**Proteome profile of Escherichia coli K-12 rnpA49 suppressor strains and a lon deletion strain at 30 °C and 40 °C [1-146 of 584]**

RNase P is the essential ribonuclease that trims the 5′ end of precursor tRNAs. Its protein subunit is encoded by rnpA, and the rnpA49 allele (R46H) makes E. coli temperature-sensitive. Spontaneous suppressors can restore growth at high temperature. This profile compares rnpA49 cells carrying a Lon protease point mutation (E240K), rnpA49 cells with a roughly five-fold amplification of the rnpA49 gene, and a strain with a partial deletion of lon, grown at a permissive 30 °C and, for the two suppressors, at 40 °C.

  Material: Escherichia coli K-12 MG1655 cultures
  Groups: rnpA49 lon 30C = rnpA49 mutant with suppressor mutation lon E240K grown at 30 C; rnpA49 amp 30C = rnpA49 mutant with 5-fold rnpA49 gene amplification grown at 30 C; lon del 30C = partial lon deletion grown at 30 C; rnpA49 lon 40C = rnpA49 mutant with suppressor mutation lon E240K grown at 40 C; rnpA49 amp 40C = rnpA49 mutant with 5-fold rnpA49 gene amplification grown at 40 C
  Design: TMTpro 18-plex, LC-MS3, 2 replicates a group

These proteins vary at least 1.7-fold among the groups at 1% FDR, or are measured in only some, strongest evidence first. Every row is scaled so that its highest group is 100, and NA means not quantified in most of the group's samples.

  ydiH: rnpA49 lon 30C = 4, rnpA49 amp 30C = 13, lon del 30C = 100, rnpA49 lon 40C = 2, rnpA49 amp 40C = 17
  inaA: rnpA49 lon 30C = 61, rnpA49 amp 30C = 15, lon del 30C = 100, rnpA49 lon 40C = 14, rnpA49 amp 40C = 4
  gatZ: rnpA49 lon 30C = 59, rnpA49 amp 30C = 100, lon del 30C = 51, rnpA49 lon 40C = 11, rnpA49 amp 40C = 5
  lon: rnpA49 lon 30C = 71, rnpA49 amp 30C = 64, lon del 30C = 5, rnpA49 lon 40C = 100, rnpA49 amp 40C = 74
  hisF: rnpA49 lon 30C = 100, rnpA49 amp 30C = 57, lon del 30C = 9, rnpA49 lon 40C = 61, rnpA49 amp 40C = 51
  kdpB: rnpA49 lon 30C = 9, rnpA49 amp 30C = 13, lon del 30C = 13, rnpA49 lon 40C = 100, rnpA49 amp 40C = 97
  tnaA: rnpA49 lon 30C = 16, rnpA49 amp 30C = 100, lon del 30C = 10, rnpA49 lon 40C = 16, rnpA49 amp 40C = 96
  gadE: rnpA49 lon 30C = 16, rnpA49 amp 30C = 8, lon del 30C = 100, rnpA49 lon 40C = 11, rnpA49 amp 40C = 6
  hisB: rnpA49 lon 30C = 100, rnpA49 amp 30C = 61, lon del 30C = 11, rnpA49 lon 40C = 73, rnpA49 amp 40C = 63
  kdpA: rnpA49 lon 30C = 10, rnpA49 amp 30C = 17, lon del 30C = 16, rnpA49 lon 40C = 100, rnpA49 amp 40C = 92
  yiaG: rnpA49 lon 30C = 37, rnpA49 amp 30C = 7, lon del 30C = 100, rnpA49 lon 40C = 29, rnpA49 amp 40C = 13
  borD: rnpA49 lon 30C = 8, rnpA49 amp 30C = 13, lon del 30C = 5, rnpA49 lon 40C = 93, rnpA49 amp 40C = 100
  hisI: rnpA49 lon 30C = 100, rnpA49 amp 30C = 58, lon del 30C = 8, rnpA49 lon 40C = 63, rnpA49 amp 40C = 54
  yliI: rnpA49 lon 30C = 82, rnpA49 amp 30C = 86, lon del 30C = 100, rnpA49 lon 40C = 11, rnpA49 amp 40C = 14
  hisG: rnpA49 lon 30C = 100, rnpA49 amp 30C = 67, lon del 30C = 12, rnpA49 lon 40C = 78, rnpA49 amp 40C = 68
  hisD: rnpA49 lon 30C = 100, rnpA49 amp 30C = 69, lon del 30C = 13, rnpA49 lon 40C = 93, rnpA49 amp 40C = 79
  hisA: rnpA49 lon 30C = 100, rnpA49 amp 30C = 55, lon del 30C = 10, rnpA49 lon 40C = 58, rnpA49 amp 40C = 47
  cspA: rnpA49 lon 30C = 100, rnpA49 amp 30C = 93, lon del 30C = 66, rnpA49 lon 40C = 16, rnpA49 amp 40C = 13
  malE: rnpA49 lon 30C = 78, rnpA49 amp 30C = 100, lon del 30C = 13, rnpA49 lon 40C = 75, rnpA49 amp 40C = 81
  ychA: rnpA49 lon 30C = 62, rnpA49 amp 30C = 64, lon del 30C = 100, rnpA49 lon 40C = 13, rnpA49 amp 40C = 13
  yghJ: rnpA49 lon 30C = 8, rnpA49 amp 30C = 11, lon del 30C = 10, rnpA49 lon 40C = 80, rnpA49 amp 40C = 100
  hisH: rnpA49 lon 30C = 100, rnpA49 amp 30C = 62, lon del 30C = 10, rnpA49 lon 40C = 60, rnpA49 amp 40C = 43
  malS: rnpA49 lon 30C = 72, rnpA49 amp 30C = 100, lon del 30C = 10, rnpA49 lon 40C = 60, rnpA49 amp 40C = 52
  fimC: rnpA49 lon 30C = 13, rnpA49 amp 30C = 18, lon del 30C = 38, rnpA49 lon 40C = 16, rnpA49 amp 40C = 100
  fadB: rnpA49 lon 30C = 22, rnpA49 amp 30C = 100, lon del 30C = 16, rnpA49 lon 40C = 22, rnpA49 amp 40C = 92
  malQ: rnpA49 lon 30C = 35, rnpA49 amp 30C = 57, lon del 30C = 100, rnpA49 lon 40C = 13, rnpA49 amp 40C = 9
  stpA: rnpA49 lon 30C = 12, rnpA49 amp 30C = 15, lon del 30C = 19, rnpA49 lon 40C = 76, rnpA49 amp 40C = 100
  malP: rnpA49 lon 30C = 52, rnpA49 amp 30C = 100, lon del 30C = 11, rnpA49 lon 40C = 45, rnpA49 amp 40C = 42
  dps: rnpA49 lon 30C = 75, rnpA49 amp 30C = 49, lon del 30C = 100, rnpA49 lon 40C = 28, rnpA49 amp 40C = 19
  mqo: rnpA49 lon 30C = 76, rnpA49 amp 30C = 100, lon del 30C = 54, rnpA49 lon 40C = 16, rnpA49 amp 40C = 27
  ycfS: rnpA49 lon 30C = 71, rnpA49 amp 30C = 100, lon del 30C = 67, rnpA49 lon 40C = 14, rnpA49 amp 40C = 21
  yidA: rnpA49 lon 30C = 23, rnpA49 amp 30C = 100, lon del 30C = 24, rnpA49 lon 40C = 14, rnpA49 amp 40C = 66
  acs: rnpA49 lon 30C = 26, rnpA49 amp 30C = 100, lon del 30C = 21, rnpA49 lon 40C = 25, rnpA49 amp 40C = 92
  yieH: rnpA49 lon 30C = 18, rnpA49 amp 30C = 100, lon del 30C = 14, rnpA49 lon 40C = 18, rnpA49 amp 40C = 74
  yieE: rnpA49 lon 30C = 20, rnpA49 amp 30C = 96, lon del 30C = 14, rnpA49 lon 40C = 22, rnpA49 amp 40C = 100
  mhpR: rnpA49 lon 30C = 27, rnpA49 amp 30C = 100, lon del 30C = 36, rnpA49 lon 40C = 16, rnpA49 amp 40C = 53
  hisC: rnpA49 lon 30C = 100, rnpA49 amp 30C = 63, lon del 30C = 13, rnpA49 lon 40C = 77, rnpA49 amp 40C = 60
  betA: rnpA49 lon 30C = 100, rnpA49 amp 30C = 78, lon del 30C = 67, rnpA49 lon 40C = 35, rnpA49 amp 40C = 20
  glcC: rnpA49 lon 30C = 22, rnpA49 amp 30C = 100, lon del 30C = 39, rnpA49 lon 40C = 14, rnpA49 amp 40C = 71
  fepA: rnpA49 lon 30C = 56, rnpA49 amp 30C = 100, lon del 30C = 22, rnpA49 lon 40C = 17, rnpA49 amp 40C = 38
  insI1: rnpA49 lon 30C = 76, rnpA49 amp 30C = 21, lon del 30C = 98, rnpA49 lon 40C = 100, rnpA49 amp 40C = 18
  astD: rnpA49 lon 30C = 28, rnpA49 amp 30C = 100, lon del 30C = 21, rnpA49 lon 40C = 28, rnpA49 amp 40C = 95
  yjbJ: rnpA49 lon 30C = 79, rnpA49 amp 30C = 23, lon del 30C = 100, rnpA49 lon 40C = 64, rnpA49 amp 40C = 20
  astB: rnpA49 lon 30C = 25, rnpA49 amp 30C = 100, lon del 30C = 22, rnpA49 lon 40C = 26, rnpA49 amp 40C = 86
  xylF: rnpA49 lon 30C = 27, rnpA49 amp 30C = 100, lon del 30C = 21, rnpA49 lon 40C = 31, rnpA49 amp 40C = 97
  gnsA: rnpA49 lon 30C = 17, rnpA49 amp 30C = 10, lon del 30C = 20, rnpA49 lon 40C = 100, rnpA49 amp 40C = 60
  ilvC: rnpA49 lon 30C = 17, rnpA49 amp 30C = 100, lon del 30C = 20, rnpA49 lon 40C = 17, rnpA49 amp 40C = 38
  mug: rnpA49 lon 30C = 35, rnpA49 amp 30C = 41, lon del 30C = 24, rnpA49 lon 40C = 100, rnpA49 amp 40C = 82
  ompT: rnpA49 lon 30C = 14, rnpA49 amp 30C = 24, lon del 30C = 14, rnpA49 lon 40C = 58, rnpA49 amp 40C = 100
  yeiR: rnpA49 lon 30C = 66, rnpA49 amp 30C = 21, lon del 30C = 100, rnpA49 lon 40C = 56, rnpA49 amp 40C = 23
  rnpA: rnpA49 lon 30C = 41, rnpA49 amp 30C = 100, lon del 30C = 98, rnpA49 lon 40C = 18, rnpA49 amp 40C = 34
  ygfK: rnpA49 lon 30C = 50, rnpA49 amp 30C = 100, lon del 30C = 20, rnpA49 lon 40C = 33, rnpA49 amp 40C = 40
  puuE: rnpA49 lon 30C = 22, rnpA49 amp 30C = 100, lon del 30C = 18, rnpA49 lon 40C = 29, rnpA49 amp 40C = 92
  pliG: rnpA49 lon 30C = 23, rnpA49 amp 30C = 25, lon del 30C = 22, rnpA49 lon 40C = 100, rnpA49 amp 40C = 71
  plaP: rnpA49 lon 30C = 82, rnpA49 amp 30C = 51, lon del 30C = 100, rnpA49 lon 40C = 20, rnpA49 amp 40C = 18
  ygeW: rnpA49 lon 30C = 40, rnpA49 amp 30C = 100, lon del 30C = 16, rnpA49 lon 40C = 35, rnpA49 amp 40C = 73
  yjjU: rnpA49 lon 30C = 42, rnpA49 amp 30C = 21, lon del 30C = 100, rnpA49 lon 40C = 35, rnpA49 amp 40C = 19
  dgoD: rnpA49 lon 30C = 20, rnpA49 amp 30C = 100, lon del 30C = 26, rnpA49 lon 40C = 21, rnpA49 amp 40C = 94
  actP: rnpA49 lon 30C = 25, rnpA49 amp 30C = 100, lon del 30C = 22, rnpA49 lon 40C = 21, rnpA49 amp 40C = 69
  xdhD: rnpA49 lon 30C = 31, rnpA49 amp 30C = 100, lon del 30C = 20, rnpA49 lon 40C = 21, rnpA49 amp 40C = 45
  ydbK: rnpA49 lon 30C = 71, rnpA49 amp 30C = 39, lon del 30C = 100, rnpA49 lon 40C = 43, rnpA49 amp 40C = 25
  mdtK: rnpA49 lon 30C = 44, rnpA49 amp 30C = 39, lon del 30C = 19, rnpA49 lon 40C = 100, rnpA49 amp 40C = 64
  ompF: rnpA49 lon 30C = 57, rnpA49 amp 30C = 69, lon del 30C = 12, rnpA49 lon 40C = 51, rnpA49 amp 40C = 100
  pqqU: rnpA49 lon 30C = 66, rnpA49 amp 30C = 31, lon del 30C = 100, rnpA49 lon 40C = 26, rnpA49 amp 40C = 17
  etk: rnpA49 lon 30C = 27, rnpA49 amp 30C = 28, lon del 30C = 23, rnpA49 lon 40C = 92, rnpA49 amp 40C = 100
  asnA: rnpA49 lon 30C = 31, rnpA49 amp 30C = 100, lon del 30C = 51, rnpA49 lon 40C = 17, rnpA49 amp 40C = 43
  fecB: rnpA49 lon 30C = 80, rnpA49 amp 30C = 68, lon del 30C = 100, rnpA49 lon 40C = 28, rnpA49 amp 40C = 28
  yjjV: rnpA49 lon 30C = 51, rnpA49 amp 30C = 25, lon del 30C = 100, rnpA49 lon 40C = 48, rnpA49 amp 40C = 25
  aidB: rnpA49 lon 30C = 84, rnpA49 amp 30C = 23, lon del 30C = 100, rnpA49 lon 40C = 75, rnpA49 amp 40C = 21
  potF: rnpA49 lon 30C = 29, rnpA49 amp 30C = 100, lon del 30C = 26, rnpA49 lon 40C = 28, rnpA49 amp 40C = 92
  cadC: rnpA49 lon 30C = 56, rnpA49 amp 30C = 71, lon del 30C = 100, rnpA49 lon 40C = 22, rnpA49 amp 40C = 37
  cspE: rnpA49 lon 30C = 70, rnpA49 amp 30C = 63, lon del 30C = 100, rnpA49 lon 40C = 28, rnpA49 amp 40C = 30
  yeiQ: rnpA49 lon 30C = 70, rnpA49 amp 30C = 75, lon del 30C = 100, rnpA49 lon 40C = 26, rnpA49 amp 40C = 23
  fiu: rnpA49 lon 30C = 64, rnpA49 amp 30C = 100, lon del 30C = 47, rnpA49 lon 40C = 21, rnpA49 amp 40C = 33
  yhiI: rnpA49 lon 30C = 33, rnpA49 amp 30C = 50, lon del 30C = 28, rnpA49 lon 40C = 91, rnpA49 amp 40C = 100
  hdhA: rnpA49 lon 30C = 31, rnpA49 amp 30C = 65, lon del 30C = 26, rnpA49 lon 40C = 72, rnpA49 amp 40C = 100
  dnaN: rnpA49 lon 30C = 29, rnpA49 amp 30C = 80, lon del 30C = 26, rnpA49 lon 40C = 39, rnpA49 amp 40C = 100
  astC: rnpA49 lon 30C = 28, rnpA49 amp 30C = 100, lon del 30C = 26, rnpA49 lon 40C = 30, rnpA49 amp 40C = 92
  cspB: rnpA49 lon 30C = 100, rnpA49 amp 30C = 76, lon del 30C = 55, rnpA49 lon 40C = 22, rnpA49 amp 40C = 21
  murJ: rnpA49 lon 30C = 28, rnpA49 amp 30C = 24, lon del 30C = 100, rnpA49 lon 40C = 25, rnpA49 amp 40C = 23
  cfa: rnpA49 lon 30C = 37, rnpA49 amp 30C = 28, lon del 30C = 52, rnpA49 lon 40C = 100, rnpA49 amp 40C = 70
  queD: rnpA49 lon 30C = 62, rnpA49 amp 30C = 45, lon del 30C = 100, rnpA49 lon 40C = 25, rnpA49 amp 40C = 23
  nrdD: rnpA49 lon 30C = 37, rnpA49 amp 30C = 57, lon del 30C = 22, rnpA49 lon 40C = 93, rnpA49 amp 40C = 100
  chrR: rnpA49 lon 30C = 25, rnpA49 amp 30C = 95, lon del 30C = 25, rnpA49 lon 40C = 27, rnpA49 amp 40C = 100
  yfeK: rnpA49 lon 30C = 29, rnpA49 amp 30C = 18, lon del 30C = 22, rnpA49 lon 40C = 100, rnpA49 amp 40C = 40
  uacR: rnpA49 lon 30C = 36, rnpA49 amp 30C = 100, lon del 30C = 50, rnpA49 lon 40C = 21, rnpA49 amp 40C = 84
  allB: rnpA49 lon 30C = 44, rnpA49 amp 30C = 100, lon del 30C = 21, rnpA49 lon 40C = 40, rnpA49 amp 40C = 64
  puuB: rnpA49 lon 30C = 22, rnpA49 amp 30C = 12, lon del 30C = 100, rnpA49 lon 40C = 14, rnpA49 amp 40C = 17
  argT: rnpA49 lon 30C = 38, rnpA49 amp 30C = 100, lon del 30C = 33, rnpA49 lon 40C = 40, rnpA49 amp 40C = 85
  fecA: rnpA49 lon 30C = 84, rnpA49 amp 30C = 70, lon del 30C = 100, rnpA49 lon 40C = 27, rnpA49 amp 40C = 29
  aroF: rnpA49 lon 30C = 57, rnpA49 amp 30C = 53, lon del 30C = 100, rnpA49 lon 40C = 23, rnpA49 amp 40C = 30
  ydcY: rnpA49 lon 30C = 44, rnpA49 amp 30C = 32, lon del 30C = 28, rnpA49 lon 40C = 100, rnpA49 amp 40C = 76
  rhlE: rnpA49 lon 30C = 100, rnpA49 amp 30C = 78, lon del 30C = 67, rnpA49 lon 40C = 42, rnpA49 amp 40C = 31
  csiE: rnpA49 lon 30C = 53, rnpA49 amp 30C = 100, lon del 30C = 59, rnpA49 lon 40C = 16, rnpA49 amp 40C = 33
  yebV: rnpA49 lon 30C = 96, rnpA49 amp 30C = 56, lon del 30C = 100, rnpA49 lon 40C = 49, rnpA49 amp 40C = 25
  malK: rnpA49 lon 30C = 86, rnpA49 amp 30C = 100, lon del 30C = 19, rnpA49 lon 40C = 83, rnpA49 amp 40C = 90
  cadA: rnpA49 lon 30C = 19, rnpA49 amp 30C = 76, lon del 30C = 20, rnpA49 lon 40C = 27, rnpA49 amp 40C = 100
  ybaV: rnpA49 lon 30C = 32, rnpA49 amp 30C = 40, lon del 30C = 26, rnpA49 lon 40C = 100, rnpA49 amp 40C = 52
  glcD: rnpA49 lon 30C = 43, rnpA49 amp 30C = 100, lon del 30C = 45, rnpA49 lon 40C = 28, rnpA49 amp 40C = 71
  aldA: rnpA49 lon 30C = 40, rnpA49 amp 30C = 100, lon del 30C = 35, rnpA49 lon 40C = 39, rnpA49 amp 40C = 92
  cycA: rnpA49 lon 30C = 40, rnpA49 amp 30C = 84, lon del 30C = 30, rnpA49 lon 40C = 53, rnpA49 amp 40C = 100
  amiA: rnpA49 lon 30C = 36, rnpA49 amp 30C = 35, lon del 30C = 31, rnpA49 lon 40C = 100, rnpA49 amp 40C = 82
  aaeA: rnpA49 lon 30C = 40, rnpA49 amp 30C = 34, lon del 30C = 21, rnpA49 lon 40C = 100, rnpA49 amp 40C = 68
  evgS: rnpA49 lon 30C = 56, rnpA49 amp 30C = 84, lon del 30C = 100, rnpA49 lon 40C = 30, rnpA49 amp 40C = 46
  preT: rnpA49 lon 30C = 100, rnpA49 amp 30C = 40, lon del 30C = 70, rnpA49 lon 40C = 48, rnpA49 amp 40C = 22
  ridA: rnpA49 lon 30C = 47, rnpA49 amp 30C = 43, lon del 30C = 32, rnpA49 lon 40C = 100, rnpA49 amp 40C = 76
  yfcE: rnpA49 lon 30C = 36, rnpA49 amp 30C = 29, lon del 30C = 31, rnpA49 lon 40C = 100, rnpA49 amp 40C = 69
  glaH: rnpA49 lon 30C = 43, rnpA49 amp 30C = 100, lon del 30C = 32, rnpA49 lon 40C = 19, rnpA49 amp 40C = 46
  malZ: rnpA49 lon 30C = 80, rnpA49 amp 30C = 100, lon del 30C = 29, rnpA49 lon 40C = 66, rnpA49 amp 40C = 50
  cirA: rnpA49 lon 30C = 68, rnpA49 amp 30C = 100, lon del 30C = 24, rnpA49 lon 40C = 37, rnpA49 amp 40C = 42
  fadE: rnpA49 lon 30C = 26, rnpA49 amp 30C = 100, lon del 30C = 24, rnpA49 lon 40C = 26, rnpA49 amp 40C = 92
  yegD: rnpA49 lon 30C = 49, rnpA49 amp 30C = 49, lon del 30C = 100, rnpA49 lon 40C = 27, rnpA49 amp 40C = 20
  yciT: rnpA49 lon 30C = 49, rnpA49 amp 30C = 40, lon del 30C = 31, rnpA49 lon 40C = 100, rnpA49 amp 40C = 70
  ydcS: rnpA49 lon 30C = 44, rnpA49 amp 30C = 100, lon del 30C = 35, rnpA49 lon 40C = 44, rnpA49 amp 40C = 88
  ygiQ: rnpA49 lon 30C = 100, rnpA49 amp 30C = 78, lon del 30C = 97, rnpA49 lon 40C = 41, rnpA49 amp 40C = 32
  ydcF: rnpA49 lon 30C = 41, rnpA49 amp 30C = 41, lon del 30C = 31, rnpA49 lon 40C = 100, rnpA49 amp 40C = 75
  xylA: rnpA49 lon 30C = 40, rnpA49 amp 30C = 100, lon del 30C = 32, rnpA49 lon 40C = 36, rnpA49 amp 40C = 89
  yqeF: rnpA49 lon 30C = 49, rnpA49 amp 30C = 100, lon del 30C = 74, rnpA49 lon 40C = 28, rnpA49 amp 40C = 34
  yidZ: rnpA49 lon 30C = 28, rnpA49 amp 30C = 100, lon del 30C = 33, rnpA49 lon 40C = 20, rnpA49 amp 40C = 70
  feoB: rnpA49 lon 30C = 38, rnpA49 amp 30C = 46, lon del 30C = 31, rnpA49 lon 40C = 77, rnpA49 amp 40C = 100
  degP: rnpA49 lon 30C = 33, rnpA49 amp 30C = 35, lon del 30C = 35, rnpA49 lon 40C = 100, rnpA49 amp 40C = 75
  nrdE: rnpA49 lon 30C = 76, rnpA49 amp 30C = 100, lon del 30C = 30, rnpA49 lon 40C = 57, rnpA49 amp 40C = 98
  ivy: rnpA49 lon 30C = 76, rnpA49 amp 30C = 33, lon del 30C = 81, rnpA49 lon 40C = 100, rnpA49 amp 40C = 50
  fliC: rnpA49 lon 30C = 22, rnpA49 amp 30C = 43, lon del 30C = 100, rnpA49 lon 40C = 18, rnpA49 amp 40C = 27
  yghG: rnpA49 lon 30C = 26, rnpA49 amp 30C = 23, lon del 30C = 25, rnpA49 lon 40C = 71, rnpA49 amp 40C = 100
  yfeY: rnpA49 lon 30C = 38, rnpA49 amp 30C = 31, lon del 30C = 32, rnpA49 lon 40C = 100, rnpA49 amp 40C = 61
  dgoR: rnpA49 lon 30C = 32, rnpA49 amp 30C = 100, lon del 30C = 26, rnpA49 lon 40C = 34, rnpA49 amp 40C = 99
  ycgN: rnpA49 lon 30C = 60, rnpA49 amp 30C = 37, lon del 30C = 100, rnpA49 lon 40C = 42, rnpA49 amp 40C = 31
  yafK: rnpA49 lon 30C = 100, rnpA49 amp 30C = 71, lon del 30C = 96, rnpA49 lon 40C = 40, rnpA49 amp 40C = 32
  nmpC: rnpA49 lon 30C = 18, rnpA49 amp 30C = 28, lon del 30C = 38, rnpA49 lon 40C = 58, rnpA49 amp 40C = 100
  slp: rnpA49 lon 30C = 36, rnpA49 amp 30C = 61, lon del 30C = 100, rnpA49 lon 40C = 36, rnpA49 amp 40C = 60
  ilvB: rnpA49 lon 30C = 31, rnpA49 amp 30C = 100, lon del 30C = 41, rnpA49 lon 40C = 26, rnpA49 amp 40C = 72
  ydcI: rnpA49 lon 30C = 59, rnpA49 amp 30C = 100, lon del 30C = 48, rnpA49 lon 40C = 31, rnpA49 amp 40C = 41
  kdgK: rnpA49 lon 30C = 38, rnpA49 amp 30C = 53, lon del 30C = 34, rnpA49 lon 40C = 88, rnpA49 amp 40C = 100
  rlhA: rnpA49 lon 30C = 88, rnpA49 amp 30C = 50, lon del 30C = 100, rnpA49 lon 40C = 58, rnpA49 amp 40C = 31
  efeO: rnpA49 lon 30C = 63, rnpA49 amp 30C = 60, lon del 30C = 35, rnpA49 lon 40C = 89, rnpA49 amp 40C = 100
  galM: rnpA49 lon 30C = 31, rnpA49 amp 30C = 29, lon del 30C = 33, rnpA49 lon 40C = 100, rnpA49 amp 40C = 57
  yagU: rnpA49 lon 30C = 43, rnpA49 amp 30C = 36, lon del 30C = 31, rnpA49 lon 40C = 100, rnpA49 amp 40C = 86
  insH6: rnpA49 lon 30C = 67, rnpA49 amp 30C = 63, lon del 30C = 100, rnpA49 lon 40C = 28, rnpA49 amp 40C = 45
  intF: rnpA49 lon 30C = 36, rnpA49 amp 30C = 31, lon del 30C = 33, rnpA49 lon 40C = 100, rnpA49 amp 40C = 76
  patD: rnpA49 lon 30C = 55, rnpA49 amp 30C = 100, lon del 30C = 37, rnpA49 lon 40C = 50, rnpA49 amp 40C = 89
  nfsA: rnpA49 lon 30C = 57, rnpA49 amp 30C = 24, lon del 30C = 100, rnpA49 lon 40C = 50, rnpA49 amp 40C = 20
  cdh: rnpA49 lon 30C = 39, rnpA49 amp 30C = 44, lon del 30C = 33, rnpA49 lon 40C = 83, rnpA49 amp 40C = 100
  nrdF: rnpA49 lon 30C = 79, rnpA49 amp 30C = 100, lon del 30C = 27, rnpA49 lon 40C = 59, rnpA49 amp 40C = 83
  bcsE: rnpA49 lon 30C = 61, rnpA49 amp 30C = 97, lon del 30C = 100, rnpA49 lon 40C = 30, rnpA49 amp 40C = 71
  prpC: rnpA49 lon 30C = 56, rnpA49 amp 30C = 100, lon del 30C = 54, rnpA49 lon 40C = 34, rnpA49 amp 40C = 63

Lon protease is low in the partial lon deletion strain, as expected. The histidine biosynthesis enzymes (HisG, HisD, HisB, HisA, HisF, HisH, HisIE) peak together in the lon E240K suppressor at 30 °C and are lowest in the lon deletion strain. The cold shock protein CspA is higher at 30 °C than at 40 °C, while both subunits of the Kdp potassium transporter are higher at 40 °C. Because the suppressors arose spontaneously, they may carry other mutations besides those named.